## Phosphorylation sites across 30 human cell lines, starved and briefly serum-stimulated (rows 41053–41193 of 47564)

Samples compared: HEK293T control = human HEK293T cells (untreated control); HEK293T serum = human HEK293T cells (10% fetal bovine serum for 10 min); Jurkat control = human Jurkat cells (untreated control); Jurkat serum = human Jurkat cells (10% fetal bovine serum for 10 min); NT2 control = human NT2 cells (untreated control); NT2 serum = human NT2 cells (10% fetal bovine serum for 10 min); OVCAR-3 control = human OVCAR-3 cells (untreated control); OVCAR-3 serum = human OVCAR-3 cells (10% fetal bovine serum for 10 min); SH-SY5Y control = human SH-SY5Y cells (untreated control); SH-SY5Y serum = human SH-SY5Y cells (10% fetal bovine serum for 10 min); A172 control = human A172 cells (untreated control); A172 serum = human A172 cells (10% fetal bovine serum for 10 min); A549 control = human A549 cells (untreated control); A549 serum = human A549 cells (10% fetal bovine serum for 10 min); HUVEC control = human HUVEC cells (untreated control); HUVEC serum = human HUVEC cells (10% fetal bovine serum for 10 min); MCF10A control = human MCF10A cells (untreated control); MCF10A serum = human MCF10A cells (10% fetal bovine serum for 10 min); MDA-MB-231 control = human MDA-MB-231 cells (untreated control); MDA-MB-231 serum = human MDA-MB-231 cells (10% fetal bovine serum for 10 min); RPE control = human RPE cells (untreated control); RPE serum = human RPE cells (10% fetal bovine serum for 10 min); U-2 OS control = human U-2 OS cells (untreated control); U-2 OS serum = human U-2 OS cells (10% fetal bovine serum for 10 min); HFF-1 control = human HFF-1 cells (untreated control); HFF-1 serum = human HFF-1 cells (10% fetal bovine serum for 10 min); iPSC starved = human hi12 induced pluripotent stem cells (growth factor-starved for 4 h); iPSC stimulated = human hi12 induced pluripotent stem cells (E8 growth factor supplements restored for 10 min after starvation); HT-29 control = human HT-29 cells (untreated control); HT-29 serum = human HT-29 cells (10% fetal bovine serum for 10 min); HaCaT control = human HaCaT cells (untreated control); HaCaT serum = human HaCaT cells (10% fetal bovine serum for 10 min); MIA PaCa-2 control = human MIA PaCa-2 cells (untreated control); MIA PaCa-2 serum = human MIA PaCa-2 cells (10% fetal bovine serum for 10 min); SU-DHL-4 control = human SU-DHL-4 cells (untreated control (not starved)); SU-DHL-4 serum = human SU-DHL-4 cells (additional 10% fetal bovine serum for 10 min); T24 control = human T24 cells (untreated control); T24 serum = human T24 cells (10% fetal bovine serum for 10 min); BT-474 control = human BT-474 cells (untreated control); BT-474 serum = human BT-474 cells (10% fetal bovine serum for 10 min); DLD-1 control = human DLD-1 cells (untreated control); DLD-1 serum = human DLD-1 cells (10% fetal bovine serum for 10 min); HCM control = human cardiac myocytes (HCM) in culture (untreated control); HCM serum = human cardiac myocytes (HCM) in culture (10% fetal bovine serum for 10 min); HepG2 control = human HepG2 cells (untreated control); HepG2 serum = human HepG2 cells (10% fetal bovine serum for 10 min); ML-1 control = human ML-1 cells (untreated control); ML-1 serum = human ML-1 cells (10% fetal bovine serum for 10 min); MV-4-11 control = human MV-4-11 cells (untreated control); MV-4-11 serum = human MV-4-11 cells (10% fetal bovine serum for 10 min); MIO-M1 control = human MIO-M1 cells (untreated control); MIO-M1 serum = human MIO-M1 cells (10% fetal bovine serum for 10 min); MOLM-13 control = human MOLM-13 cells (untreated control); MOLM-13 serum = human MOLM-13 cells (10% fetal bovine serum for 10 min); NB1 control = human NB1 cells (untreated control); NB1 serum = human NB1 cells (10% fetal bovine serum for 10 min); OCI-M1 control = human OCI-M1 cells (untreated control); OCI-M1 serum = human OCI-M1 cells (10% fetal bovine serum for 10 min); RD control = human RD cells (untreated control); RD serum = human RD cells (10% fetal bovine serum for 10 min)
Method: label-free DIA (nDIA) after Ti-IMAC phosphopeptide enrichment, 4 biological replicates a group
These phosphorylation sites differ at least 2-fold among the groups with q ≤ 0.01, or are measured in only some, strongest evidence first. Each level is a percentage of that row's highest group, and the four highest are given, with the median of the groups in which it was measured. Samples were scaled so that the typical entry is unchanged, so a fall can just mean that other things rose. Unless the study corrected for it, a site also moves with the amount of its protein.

| Gene name | Site | Accession | Name | Levels |
| --- | --- | --- | --- | --- |
| EPPK1 | S1821 | P58107 | Epiplakin | MCF10A control (100), MCF10A serum (98), HT-29 serum (35), HepG2 control (29), median of 8 (28) |
| TCF7L1 | S332 | Q9HCS4 | Transcription factor 7-like 1 | iPSC stimulated (100), iPSC starved (93), RD control (39), RD serum (22) |
| ALK | S1509 | Q9UM73 | ALK tyrosine kinase receptor | NB1 control (100), NB1 serum (5) |
| YAF2 | S166 | Q8IY57 | YY1-associated factor 2 | SU-DHL-4 control (100), SU-DHL-4 serum (5) |
| BRD4 | S1262 | O60885 | Bromodomain-containing protein 4 | MIO-M1 serum (100), T24 serum (65), HCM serum (61), HCM control (11), median of 6 (11) |
| RBBP8 | T126 | Q99708 | DNA endonuclease RBBP8 | U-2 OS control (100), U-2 OS serum (6) |
| FOXR2 | S108 | Q6PJQ5 | Forkhead box protein R2 | SH-SY5Y control (100), SH-SY5Y serum (93), OVCAR-3 control (19), OVCAR-3 serum (10) |
| SSPOP | T539 | A2VEC9 | SCO-spondin | BT-474 serum (100), RPE serum (91), HUVEC serum (88), HUVEC control (70), median of 12 (38) |
| APC2 | S996 | O95996 | Adenomatous polyposis coli protein 2 | NB1 serum (100), NB1 control (94), SH-SY5Y serum (31), MIA PaCa-2 control (11), median of 6 (11) |
| NOM1 | T56 | Q5C9Z4 | Nucleolar MIF4G domain-containing protein 1 | NB1 control (100), NB1 serum (4) |
| RHBDF2 | T30 | Q6PJF5 | Inactive rhomboid protein 2 | MIO-M1 serum (100), MIO-M1 control (6) |
| NFATC1 | S772 | O95644 | Nuclear factor of activated T-cells, cytoplasmic 1 | NB1 serum (100), NB1 control (88), MV-4-11 control (9), MV-4-11 serum (7) |
| CAPZA1 | S219 | P52907 | F-actin-capping protein subunit alpha-1 | HCM control (100), HCM serum (32), ML-1 control (12), OCI-M1 control (9), median of 6 (9) |
| RNPEP | S27 | Q9H4A4 | Aminopeptidase B | MOLM-13 serum (100), MCF10A control (86), MOLM-13 control (78), MCF10A serum (49), median of 6 (49) |
| LAD1 | S440 | O00515 | Ladinin-1 | HaCaT serum (100), DLD-1 control (59), OVCAR-3 serum (24), DLD-1 serum (19), median of 10 (16) |
| TJP1 | T1528 | Q07157 | Tight junction protein 1 | ML-1 control (100), ML-1 serum (45), iPSC starved (23), iPSC stimulated (5) |
| ASDURF | S42 | L0R819 | ASNSD1 upstream open reading frame protein | DLD-1 control (100), OVCAR-3 control (53), BT-474 serum (16), OVCAR-3 serum (11), median of 6 (11) |
| KTN1 | S1009 | Q86UP2 | Kinectin | T24 serum (100), U-2 OS serum (59), NB1 serum (57), MCF10A serum (55), median of 12 (36) |
| GOLGB1 | S2878 | Q14789 | Golgin subfamily B member 1 | A172 control (100), HEK293T control (77), iPSC starved (56), DLD-1 serum (53), median of 20 (29) |
| PKN2 | S19 | Q16513 | Serine/threonine-protein kinase N2 | ML-1 serum (100), HCM control (37), RPE serum (35), ML-1 control (16), median of 6 (16) |
| MAP1B | S1190 | P46821 | Microtubule-associated protein 1B | SH-SY5Y serum (100), NB1 control (70), NB1 serum (66), HCM serum (54), median of 12 (34) |
| MN1 | S202 | Q10571 | Transcriptional activator MN1 | RPE serum (100), U-2 OS control (17), RPE control (13), U-2 OS serum (12) |
| NES | S37 | P48681 | Nestin | RD serum (100), RD control (92), iPSC starved (54), iPSC stimulated (53), median of 6 (53) |
| SYNE2 | T6485 | Q8WXH0 | Nesprin-2 | BT-474 control (100), BT-474 serum (5) |
| SPTAN1 | S1291 | Q13813 | Spectrin alpha chain, non-erythrocytic 1 | HCM control (100), HCM serum (87), HaCaT control (76), HaCaT serum (68), median of 16 (31) |
| SHFL | S2 | Q9NUL5 | Shiftless antiviral inhibitor of ribosomal frameshifting protein | HT-29 serum (100), Jurkat control (99), T24 serum (98), SU-DHL-4 serum (87), median of 8 (68) |
| NR2C1 | S264 | P13056 | Nuclear receptor subfamily 2 group C member 1 | SU-DHL-4 control (100), iPSC stimulated (51), SU-DHL-4 serum (10), iPSC starved (6) |
| AFF3 | T103 | P51826 | AF4/FMR2 family member 3 | MV-4-11 serum (100), MOLM-13 serum (98), MOLM-13 control (94), MV-4-11 control (86), median of 6 (86) |
| RTN3 | S596 | O95197 | Reticulon-3 | A172 serum (100), MIO-M1 control (86), SH-SY5Y serum (81), ML-1 control (51), median of 20 (20) |
| TBC1D17 | S226 | Q9HA65 | TBC1 domain family member 17 | HFF-1 control (100), HFF-1 serum (17), iPSC starved (10), iPSC stimulated (9), median of 6 (9) |
| YWHAB | S6 | P31946 | 14-3-3 protein beta/alpha | BT-474 serum (100), BT-474 control (96), T24 control (16), RPE control (16), median of 8 (13) |
| NHS | T1262 | Q6T4R5 | Actin remodeling regulator NHS | HaCaT control (100), HaCaT serum (88), HEK293T control (25), HEK293T serum (11) |
| SOX6 | S98 | P35712 | Transcription factor SOX-6 | RD serum (100), RD control (88), HEK293T control (81), HEK293T serum (63), median of 6 (63) |
| POLR2A | S1138 | P24928 | DNA-directed RNA polymerase II subunit RPB1 | OCI-M1 serum (100), HepG2 serum (88), MV-4-11 serum (47), MV-4-11 control (37), median of 6 (37) |
| SAMD4A | T256 | Q9UPU9 | Protein Smaug homolog 1 | MDA-MB-231 serum (100), HUVEC serum (53), U-2 OS serum (46), MDA-MB-231 control (39), median of 6 (39) |
| SMARCC1 | S19 | Q92922 | SWI/SNF complex subunit SMARCC1 | SU-DHL-4 serum (100), Jurkat serum (77), SU-DHL-4 control (26), Jurkat control (7) |
| ENAH | S506 | Q8N8S7 | Protein enabled homolog | HEK293T serum (100), iPSC stimulated (15), HEK293T control (9), iPSC starved (7) |
| USP10 | T263 | Q14694 | Ubiquitin carboxyl-terminal hydrolase 10 | ML-1 control (100), RD control (97), RD serum (91), MIO-M1 control (43), median of 6 (43) |
| NKIRAS2 | S156 | Q9NYR9 | NF-kappa-B inhibitor-interacting Ras-like protein 2 | MOLM-13 serum (100), MOLM-13 control (94), OCI-M1 serum (84), OCI-M1 control (57), median of 12 (27) |
| SLITRK6 | Y820 | Q9H5Y7 | SLIT and NTRK-like protein 6 | BT-474 control (100), HT-29 serum (80), HT-29 control (66), BT-474 serum (26), median of 6 (26) |
| HYCC2 | S402 | Q8IXS8 | Hyccin 2 | HaCaT control (100), HaCaT serum (76), HEK293T control (63), HEK293T serum (54), median of 8 (51) |
| SRRM2 | Y1049 | Q9UQ35 | Serine/arginine repetitive matrix protein 2 | OCI-M1 control (100), NB1 serum (59), SH-SY5Y control (53), NB1 control (36), median of 12 (14) |
| ARHGAP39 | S432 | Q9C0H5 | Rho GTPase-activating protein 39 | HepG2 control (100), RD serum (71), HepG2 serum (55), A549 serum (48), median of 24 (22) |
| ZDHHC8 | S348 | Q9ULC8 | Palmitoyltransferase ZDHHC8 | T24 control (100), T24 serum (5) |
| SART3 | S924 | Q15020 | Spliceosome associated factor 3, U4/U6 recycling protein | HCM serum (100), DLD-1 serum (61), BT-474 control (32), BT-474 serum (30), median of 12 (20) |
| DCHS1 | S3058 | Q96JQ0 | Protocadherin-16 | SH-SY5Y control (100), NT2 control (54), HUVEC control (30), SH-SY5Y serum (18), median of 6 (18) |
| CRTC1 | Y61 | Q6UUV9 | CREB-regulated transcription coactivator 1 | A549 control (100), ML-1 serum (73), U-2 OS serum (57), A549 serum (48), median of 8 (37) |
| NOSIP | T30 | Q9Y314 | Nitric oxide synthase-interacting protein | SU-DHL-4 control (100), MOLM-13 serum (48), MDA-MB-231 control (37), MOLM-13 control (22), median of 6 (22) |
| KIF21B | S1269 | O75037 | Kinesin-like protein KIF21B | SU-DHL-4 control (100), Jurkat control (5), Jurkat serum (4), SU-DHL-4 serum (4) |
| MTUS1 | S1259 | Q9ULD2 | Microtubule-associated tumor suppressor 1 | HUVEC serum (100), HUVEC control (67), OVCAR-3 control (63), OVCAR-3 serum (59), median of 6 (59) |
| SLC19A2 | S8 | O60779 | Thiamine transporter 1 | MDA-MB-231 control (100), HepG2 serum (28), HepG2 control (15), MDA-MB-231 serum (3) |
| KDR | T1238 | P35968 | Vascular endothelial growth factor receptor 2 | HUVEC control (100), HUVEC serum (46), iPSC starved (18), iPSC stimulated (17) |
| FOXK1 | T716 | P85037 | Forkhead box protein K1 | U-2 OS serum (100), U-2 OS control (53), MCF10A control (26), OVCAR-3 serum (10), median of 6 (10) |
| SPEN | S1566 | Q96T58 | Msx2-interacting protein | Jurkat control (100), Jurkat serum (90), U-2 OS serum (75), U-2 OS control (12) |
| VIRMA | S1432 | Q69YN4 | Protein virilizer homolog | MOLM-13 serum (100), MOLM-13 control (95), MV-4-11 control (55), MV-4-11 serum (52), median of 8 (37) |
| PPP1R26 | S1127 | Q5T8A7 | Protein phosphatase 1 regulatory subunit 26 | HepG2 serum (100), NB1 serum (54), HepG2 control (36), NB1 control (24), median of 8 (23) |
| LPIN2 | T120 | Q92539 | Phosphatidate phosphatase LPIN2 | T24 control (100), T24 serum (74), HT-29 control (31), HT-29 serum (13) |
| BRAF | S409 | P15056 | Serine/threonine-protein kinase B-raf | T24 serum (100), T24 control (5) |
| ZBTB38 | S745 | Q8NAP3 | Zinc finger and BTB domain-containing protein 38 | HepG2 control (100), HepG2 serum (79), RPE serum (12), RPE control (12) |
| SAMSN1 | S347 | Q9NSI8 | SAM domain-containing protein SAMSN-1 | OCI-M1 serum (100), OCI-M1 control (69), MOLM-13 serum (31), MOLM-13 control (23), median of 6 (23) |
| SPIRE1 | S682 | Q08AE8 | Protein spire homolog 1 | MCF10A serum (100), MCF10A control (80), HUVEC control (68), HUVEC serum (47), median of 8 (30) |
| ZNF281 | S615 | Q9Y2X9 | Zinc finger protein 281 | NT2 serum (100), A549 serum (65), SH-SY5Y serum (61), iPSC stimulated (58), median of 10 (27) |
| MED12 | T1779 | Q93074 | Mediator of RNA polymerase II transcription subunit 12 | HaCaT control (100), OVCAR-3 serum (77), OVCAR-3 control (64), SH-SY5Y serum (50), median of 12 (37) |
| CBX3 | S99 | Q13185 | Chromobox protein homolog 3 | SU-DHL-4 serum (100), SU-DHL-4 control (68), HaCaT control (36), HaCaT serum (4) |
| TTYH3 | S519 | Q9C0H2 | Protein tweety homolog 3 | RD control (100), T24 serum (53), NT2 serum (33), NT2 control (28), median of 6 (28) |
| LARP1 | T762 | Q6PKG0 | La-related protein 1 | A172 serum (100), A172 control (4) |
| SHROOM4 | S734 | Q9ULL8 | Protein Shroom4 | RD control (100), HT-29 control (90), RD serum (84), MCF10A control (69), median of 8 (57) |
| MCM5 | S142 | P33992 | DNA replication licensing factor MCM5 | MOLM-13 control (100), MOLM-13 serum (99), OCI-M1 control (95), OCI-M1 serum (46), median of 8 (27) |
| SRSF7 | S194 | Q16629 | Serine/arginine-rich splicing factor 7 | MIA PaCa-2 serum (100), SU-DHL-4 control (79), MIA PaCa-2 control (73), SU-DHL-4 serum (63), median of 6 (63) |
| RBM4 | Y303 | Q9BWF3 | RNA-binding protein 4 | iPSC stimulated (100), iPSC starved (6) |
| RAB3IP | S163 | Q96QF0 | Rab-3A-interacting protein | T24 control (100), OVCAR-3 control (54), OVCAR-3 serum (52), DLD-1 serum (34), median of 10 (20) |
| BSN | T1463 | Q9UPA5 | Protein bassoon | NB1 control (100), NB1 serum (86), SH-SY5Y control (16), SH-SY5Y serum (5) |
| ZNF384 | S234 | Q8TF68 | Zinc finger protein 384 | HT-29 serum (100), HT-29 control (79), HepG2 control (70), MV-4-11 control (44), median of 10 (37) |
| FAM83B | S803 | Q5T0W9 | Protein FAM83B | DLD-1 control (100), HaCaT control (83), BT-474 control (59), BT-474 serum (50), median of 8 (22) |
| ZEB2 | T1117 | O60315 | Zinc finger E-box-binding homeobox 2 | HEK293T serum (100), HEK293T control (4) |
| ESPNL | S781 | Q6ZVH7 | Espin-like protein | HEK293T control (100), HEK293T serum (8) |
| RPS6KB1 | T252 | P23443 | Ribosomal protein S6 kinase beta-1 | BT-474 control (100), BT-474 serum (85), U-2 OS serum (34), ML-1 control (33), median of 6 (33) |
| H2BC13 | Y43 | Q99880 | Histone H2B type 1-L | SH-SY5Y serum (100), SH-SY5Y control (91), HEK293T control (46), MIA PaCa-2 control (41), median of 10 (28) |
| FAT4 | S4650 | Q6V0I7 | Protocadherin Fat 4 | ML-1 control (100), HFF-1 control (86), ML-1 serum (18), HFF-1 serum (7) |
| ATG9A | Y15 | Q7Z3C6 | Autophagy-related protein 9A | iPSC starved (100), NT2 serum (93), RD serum (87), RD control (45), median of 16 (10) |
| POM121C | S593 | A8CG34 | Nuclear envelope pore membrane protein POM 121C | DLD-1 control (100), Jurkat control (42), Jurkat serum (36), DLD-1 serum (32), median of 8 (29) |
| PDE4DIP | T741 | Q5VU43 | Myomegalin | OVCAR-3 control (100), ML-1 serum (64), MCF10A serum (47), ML-1 control (46), median of 12 (26) |
| NEXN | S313 | Q0ZGT2 | Nexilin | HFF-1 serum (100), HFF-1 control (33), RPE serum (27), RPE control (21), median of 6 (21) |
| UBR2 | S1050 | Q8IWV8 | E3 ubiquitin-protein ligase UBR2 | HT-29 serum (100), HT-29 control (68), HCM control (21), HCM serum (10) |
| EIF2AK2 | S456 | P19525 | Interferon-induced, double-stranded RNA-activated protein kinase | OCI-M1 serum (100), OCI-M1 control (86), DLD-1 serum (80), ML-1 control (55), median of 12 (28) |
| RRM1 | S687 | P23921 | Ribonucleoside-diphosphate reductase large subunit | HT-29 serum (100), HT-29 control (99), MOLM-13 serum (83), SU-DHL-4 control (56), median of 10 (40) |
| TAF3 | Y491 | Q5VWG9 | Transcription initiation factor TFIID subunit 3 | SU-DHL-4 serum (100), HepG2 control (84), DLD-1 control (54), HepG2 serum (30), median of 10 (25) |
| HNRNPU | T292 | Q00839 | Heterogeneous nuclear ribonucleoprotein U | Jurkat serum (100), Jurkat control (4) |
| EIF6 | T234 | P56537 | Eukaryotic translation initiation factor 6 | SH-SY5Y serum (100), U-2 OS control (69), SH-SY5Y control (64), Jurkat serum (63), median of 6 (63) |
| NRG1 | T620 | Q02297 | Pro-neuregulin-1, membrane-bound isoform | MIO-M1 serum (100), MIO-M1 control (4) |
| ZFHX3 | S2207 | Q15911 | Zinc finger homeobox protein 3 | SH-SY5Y control (100), SH-SY5Y serum (94), HepG2 control (93), BT-474 control (82), median of 6 (82) |
| TMC5 | S79 | Q6UXY8 | Transmembrane channel-like protein 5 | HT-29 serum (100), HT-29 control (77), DLD-1 serum (58), MCF10A serum (33), median of 6 (33) |
| TMEM25 | S271 and/or S275 | Q86YD3 | Transmembrane protein 25 | RPE serum (100), RPE control (62), T24 control (34), T24 serum (30), median of 6 (30) |
| MYO16 | Y1528 | Q9Y6X6 | Unconventional myosin-XVI | iPSC starved (100), HEK293T serum (99), iPSC stimulated (72), HEK293T control (59), median of 6 (59) |
| IRS2 | Y503 | Q9Y4H2 | Insulin receptor substrate 2 | RPE serum (100), A549 serum (92), A549 control (44), RPE control (43), median of 8 (15) |
| AKAP12 | S258 | Q02952 | A-kinase anchor protein 12 | OVCAR-3 control (100), OVCAR-3 serum (4) |
| CCNH | S282 | P51946 | Cyclin-H | DLD-1 serum (100), HepG2 control (69), HepG2 serum (63), DLD-1 control (55), median of 6 (55) |
| BCAR1 | T798 | P56945 | Breast cancer anti-estrogen resistance protein 1 | HUVEC control (100), HepG2 control (85), HUVEC serum (76), HepG2 serum (51), median of 10 (30) |
| FMN2 | S427 | Q9NZ56 | Formin-2 | MIO-M1 serum (100), HFF-1 serum (71), HFF-1 control (7), MIO-M1 control (5) |
| TTK | S214 | P33981 | Dual specificity protein kinase TTK | HT-29 control (100), HT-29 serum (100), BT-474 control (62), iPSC starved (46), median of 14 (26) |
| TRAK1 | T489 | Q9UPV9 | Trafficking kinesin-binding protein 1 | OVCAR-3 serum (100), HCM serum (87), OVCAR-3 control (70), HCM control (28), median of 6 (28) |
| EPB41L1 | T33 | Q9H4G0 | Band 4.1-like protein 1 | HaCaT serum (100), HaCaT control (86), DLD-1 serum (59), DLD-1 control (40), median of 12 (22) |
| TMEM131L | S1007 | A2VDJ0 | Transmembrane protein 131-like | Jurkat control (100), Jurkat serum (86), OCI-M1 serum (65), OCI-M1 control (62), median of 6 (62) |
| SYNE2 | S166 | Q8WXH0 | Nesprin-2 | T24 serum (100), OVCAR-3 control (60), SU-DHL-4 control (36), OVCAR-3 serum (14), median of 6 (14) |
| NIPBL | T592 | Q6KC79 | Nipped-B-like protein | SU-DHL-4 serum (100), SU-DHL-4 control (10) |
| PRDM14 | S79 | Q9GZV8 | PR domain zinc finger protein 14 | iPSC stimulated (100), iPSC starved (69), NT2 serum (31), NT2 control (27) |
| LRBA | S1638 | P50851 | Lipopolysaccharide-responsive and beige-like anchor protein | MCF10A serum (100), MCF10A control (13), T24 serum (9), T24 control (3) |
| MYH9 | S1808 | P35579 | Myosin-9 | MV-4-11 serum (100), SU-DHL-4 serum (90), HFF-1 control (66), MV-4-11 control (60), median of 18 (26) |
| ZNF652 | S88 | Q9Y2D9 | Zinc finger protein 652 | BT-474 serum (100), BT-474 control (7) |
| TACC1 | S57 | O75410 | Transforming acidic coiled-coil-containing protein 1 | RPE serum (100), A172 control (32), RPE control (12), A172 serum (4) |
| IRAK4 | S23 | Q9NWZ3 | Interleukin-1 receptor-associated kinase 4 | MOLM-13 serum (100), MOLM-13 control (70), SU-DHL-4 control (13), SU-DHL-4 serum (12) |
| ARHGAP23 | S339 | Q9P227 | Rho GTPase-activating protein 23 | HaCaT control (100), HaCaT serum (49), A172 serum (11), A172 control (5) |
| ITPRID2 | S759 | P28290 | Protein ITPRID2 | A172 control (100), HEK293T control (90), DLD-1 control (83), A172 serum (78), median of 22 (39) |
| ACACA | S53 | Q13085 | Acetyl-CoA carboxylase 1 | MOLM-13 serum (100), MOLM-13 control (4) |
| KCTD9 | S198 | Q7L273 | BTB/POZ domain-containing protein KCTD9 | MOLM-13 serum (100), MOLM-13 control (77), HaCaT control (44), A172 control (40), median of 14 (21) |
| GNL1 | S32 | P36915 | Guanine nucleotide-binding protein-like 1 | T24 serum (100), U-2 OS serum (40), U-2 OS control (11), T24 control (6) |
| BRCA1 | Y1429 | P38398 | Breast cancer type 1 susceptibility protein | U-2 OS serum (100), Jurkat serum (92), U-2 OS control (61), Jurkat control (6) |
| PUS7L | S79 | Q9H0K6 | Pseudouridylate synthase PUS7L | OCI-M1 serum (100), MOLM-13 control (67), MOLM-13 serum (64), OCI-M1 control (54), median of 8 (37) |
| GATA3 | S390 | P23771 | Trans-acting T-cell-specific transcription factor GATA-3 | T24 control (100), T24 serum (50), HaCaT serum (43), Jurkat serum (11), median of 6 (11) |
| CCDC177 | S69 | Q9NQR7 | Coiled-coil domain-containing protein 177 | NB1 control (100), NB1 serum (80), NT2 serum (63), NT2 control (11) |
| JPH1 | T460 | Q9HDC5 | Junctophilin-1 | Jurkat control (100), Jurkat serum (4) |
| WASF1 | S333 | Q92558 | Actin-binding protein WASF1 | NT2 control (100), SU-DHL-4 control (79), HUVEC serum (71), NT2 serum (69), median of 16 (26) |
| DHX9 | Y748 | Q08211 | ATP-dependent RNA helicase A | SU-DHL-4 control (100), SU-DHL-4 serum (56), MOLM-13 control (22), MOLM-13 serum (21), median of 8 (20) |
| PCDHGC5 | T756 | Q9Y5F6 | Protocadherin gamma-C5 | MIO-M1 serum (100), MIO-M1 control (79), ML-1 control (77), ML-1 serum (59), median of 8 (17) |
| ZC3H14 | S360 | Q6PJT7 | Zinc finger CCCH domain-containing protein 14 | HCM control (100), HCM serum (59), HaCaT serum (27), HaCaT control (8) |
| SRSF5 | S229 | Q13243 | Serine/arginine-rich splicing factor 5 | Jurkat control (100), NT2 control (73), Jurkat serum (10), NT2 serum (8) |
| APOBR | S73 | Q0VD83 | Apolipoprotein B receptor | MV-4-11 control (100), MOLM-13 control (96), MV-4-11 serum (95), MOLM-13 serum (85), median of 6 (85) |
| FKBP4 | T438 | Q02790 | Peptidyl-prolyl cis-trans isomerase FKBP4 | HaCaT control (100), T24 serum (32), OVCAR-3 serum (22), OVCAR-3 control (15), median of 6 (15) |
| SRPRB | S217 | Q9Y5M8 | Signal recognition particle receptor subunit beta | HCM serum (100), MIO-M1 serum (77), HCM control (76), NB1 serum (66), median of 16 (45) |
| NFATC2IP | S84 | Q8NCF5 | NFATC2-interacting protein | HUVEC serum (100), HaCaT control (47), MIO-M1 control (28), HUVEC control (23), median of 24 (13) |
| ARHGAP21 | S457 | Q5T5U3 | Rho GTPase-activating protein 21 | RPE control (100), MCF10A serum (76), MCF10A control (68), Jurkat control (19), median of 8 (16) |
| BAHD1 | S180 | Q8TBE0 | Bromo adjacent homology domain-containing 1 protein | Jurkat serum (100), Jurkat control (57), OCI-M1 control (38), T24 serum (29), median of 8 (28) |
| KDM6B | T82 | O15054 | Lysine-specific demethylase 6B | MOLM-13 serum (100), MOLM-13 control (32), Jurkat control (17), Jurkat serum (3) |
| BRCA2 | S1680 | P51587 | Breast cancer type 2 susceptibility protein | MDA-MB-231 serum (100), MDA-MB-231 control (6) |
| PSIP1 | T141 | O75475 | PC4 and SFRS1-interacting protein | NT2 control (100), iPSC starved (56), NT2 serum (34), SH-SY5Y control (33), median of 6 (33) |
| PLEKHS1 | S170 | Q5SXH7 | Pleckstrin homology domain-containing family S member 1 | OVCAR-3 control (100), ML-1 control (69), OVCAR-3 serum (68), ML-1 serum (4) |
| RAF1 | T491 | P04049 | RAF proto-oncogene serine/threonine-protein kinase | OCI-M1 control (100), OCI-M1 serum (96), MOLM-13 serum (53), MOLM-13 control (48), median of 8 (35) |
| RAB37 | S203 | Q96AX2 | Ras-related protein Rab-37 | MV-4-11 control (100), MV-4-11 serum (58), MDA-MB-231 serum (28), MDA-MB-231 control (23), median of 6 (23) |
| LIMA1 | S346 | Q9UHB6 | LIM domain and actin-binding protein 1 | HaCaT serum (100), HaCaT control (93), SU-DHL-4 serum (83), SU-DHL-4 control (40), median of 6 (40) |
| SLITRK6 | S659 | Q9H5Y7 | SLIT and NTRK-like protein 6 | ML-1 control (100), ML-1 serum (64), BT-474 control (36), U-2 OS serum (8), median of 6 (8) |
| ATXN1 | S82 | P54253 | Ataxin-1 | HFF-1 serum (100), HFF-1 control (17), RPE serum (6), RPE control (5) |